Phospholipid and oxidized phospholipid species in human BT-549 breast cancer cells treated with α-eleostearic acid, with or without ACSL1 knockdown

BT-549 triple-negative breast cancer cells were given non-targeting or ACSL1 siRNA and then exposed to α-eleostearic acid or methanol vehicle for eight hours. α-Eleostearic acid is a conjugated 18:3 fatty acid from tung and bitter-gourd seed oils that is taken up into cellular lipids and induces ferroptosis, an iron-dependent death driven by lipid peroxidation. ACSL1 is a long-chain acyl-CoA synthetase that activates fatty acids for esterification into complex lipids. Phospholipids and their oxygenated forms were measured by normal-phase LC-MS in negative ion mode.

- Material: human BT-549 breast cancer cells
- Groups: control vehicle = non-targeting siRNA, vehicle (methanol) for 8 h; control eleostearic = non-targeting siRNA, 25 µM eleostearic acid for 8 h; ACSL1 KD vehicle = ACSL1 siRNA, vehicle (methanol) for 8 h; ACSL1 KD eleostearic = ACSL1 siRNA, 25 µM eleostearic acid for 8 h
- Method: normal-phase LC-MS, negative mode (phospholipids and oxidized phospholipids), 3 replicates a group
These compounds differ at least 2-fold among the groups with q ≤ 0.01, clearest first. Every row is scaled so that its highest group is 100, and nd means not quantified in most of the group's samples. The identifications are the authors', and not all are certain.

metabolite	control vehicle	control eleostearic	ACSL1 KD vehicle	ACSL1 KD eleostearic
PI 38:8	<1	100	2	53
PI 36:6	2	100	1	56
PG 32:3	4	100	1	50
PI 38:7	3	100	2	67
PS 40:9	2	100	1	72
PE 38:8	3	79	2	100
PS 36:6	1	100	<1	80
PI 34:4	4	100	3	58
BMP 34:5	17	100	1	31
PC 32:3	6	100	5	81
PI 34:5	4	100	5	73
PE 36:6	6	96	5	100
PI 40:9	3	100	5	59
PE 40:9	5	98	5	100
BMP 40:9	6	100	5	82
PE 36:3;O2	4	100	3	61
PC 34:3	9	100	8	97
PG 34:4	7	100	4	64
PE 32:3	9	96	7	100
PG 38:8	3	100	2	51
PC 36:6	9	100	8	97
PC 34:4	9	100	9	98
PC 34:5	9	85	9	100
BMP 36:3;O	91	100	2	14
PG 36:6	8	100	6	50
PE 34:5	8	65	13	100
PS 34:4	14	100	10	75
PE 34:4	13	95	12	100
PS 38:7	11	100	7	78
PS 34:3	13	100	11	94
PE 36:6;O	6	100	2	84
PC P-32:3	14	100	11	69
PE 40:8;O	26	100	6	65
PI 36:5	16	100	15	91
BMP 32:3	37	100	4	19
PE 42:9;O2	7	100	9	70
BMP 36:6	20	100	12	35
BMP 36:4	23	100	13	38
PE 32:3;O	10	96	12	100
PI 40:8	22	100	16	70
PE 40:8;O2	22	100	10	74
PE 34:3	21	100	21	100
PE 36:5;O3	100	6	61	10
PE 34:4;O	13	100	11	77
PE 38:7	23	92	20	100
PI 34:3	26	100	19	71
PE O-36:1	100	67	13	7
BMP 38:3;O	100	11	30	7
PI 36:4	24	100	22	78
PC 38:7;O2	7	100	25	89
BMP 34:4	34	100	14	30
PG 34:3	31	100	20	58
PE 34:3;O	30	100	22	79
PC P-34:3 or PC O-34:4	21	100	30	87
BMP 36:5	39	100	20	44
PS 36:5	29	100	26	81
BMP 38:6;O	81	100	13	12
PG 36:4	30	100	27	74
BMP 36:1	100	67	22	19
PC P-32:2	34	100	24	74
PI 38:6	46	100	32	77
PC 40:8	48	99	30	100
PE 38:7;O	46	100	25	93
PE 36:4	36	96	38	100
CL 76:9;O4	100	84	9	43
PC 38:7	41	100	27	86
PS 36:4	39	100	37	88
PE 36:5	37	74	40	100
PE 40:8	39	100	36	93
PE O-38:1	100	61	33	19
BMP 32:0	100	87	36	28
PG 42:4	42	100	16	66
BMP 32:2	100	89	33	31
PG 36:5	53	100	33	73
BMP 38:4;O	85	100	20	23
CL 66:5;O4	25	100	17	37
PG 30:1	100	87	38	31
BMP 32:1	100	92	41	37
BMP 34:1	100	91	45	40
PE 40:9;O2	29	100	28	56
CL 64:5	64	100	35	45
PS 36:3	37	100	37	84
BMP 34:3	84	100	40	45
CL 64:6	44	100	27	19
PC 36:4	48	100	48	97
CL 64:4;O4	34	100	16	29
BMP 40:8;O	100	72	18	90
PS 36:3;O	41	100	24	63
PG 44:2	100	66	47	21
PC P-34:2 or PC O-34:3	50	100	44	75
PG 36:2;O	100	99	37	30
PE 36:4;O	44	100	44	70
PG 44:10	59	35	100	28
BMP 36:2	100	94	51	46
PG 40:1	100	58	47	30
PE 36:4;O2	30	100	35	61
PS 38:6	58	100	49	85
BMP 42:10;O	55	100	37	23
CL 64:2	93	100	40	53
CL 62:0	78	100	54	25
BMP 34:2	100	96	49	48
PE 42:10;O2	30	100	39	58
PG 38:7	46	100	42	67
PS 40:8	47	100	44	87
CL 64:1	100	85	51	39
PC 32:3;O2	100	60	55	34
BMP 36:2;O	100	99	38	43
CL 68:8;O4	100	70	45	28
PG 44:12	89	49	100	46
CL 70:9	47	100	44	66
PG 32:2	100	95	52	44
PG 30:0	100	98	50	45
PG 32:0	100	92	59	47
PC 36:5	50	83	52	100
PG 42:10	82	44	100	58
PC O-44:2	100	85	54	49
BMP 40:10	38	100	38	80
CL 64:3;O4	51	100	33	50
CL 74:11	50	100	48	72
CL 66:7	44	100	38	65
PC 40:3;O	57	100	40	67
PG 32:1	100	96	59	49
CL 68:5;O4	39	100	38	69
CL 68:4;O4	42	100	46	65
PC P-36:0 or PC O-36:1	100	75	54	49
PG 42:1	100	65	65	40
CL 68:1	75	58	100	48
PS 44:2	100	38	81	57
PG 38:5	100	79	66	49
CL 70:5;O4	44	100	50	65
CL 70:3;O4	51	100	44	59
CL 66:4;O4	45	100	45	59
CL 70:4;O4	46	100	47	65
CL 68:8	46	100	47	72
CL 66:3;O4	55	100	45	63
PC 46:10	100	54	91	49
CL 70:6;O4	43	100	46	71
PG 40:2	100	82	58	46
PG 42:2	100	62	64	46
CL 72:6;O4	51	100	47	76
PG 34:2;O	100	88	49	54

Species whose compositions fit one or two 18:3 chains, such as PC 34:3, PI 36:6 and PE 36:6, rise sharply with α-eleostearic acid. PI, PG and PS species of this kind reach lower levels when ACSL1 is knocked down, while unoxidized PE species reach similar or higher levels, for example PE 34:5. Sum compositions cannot tell the conjugated 18:3 apart from linolenate or other isomers.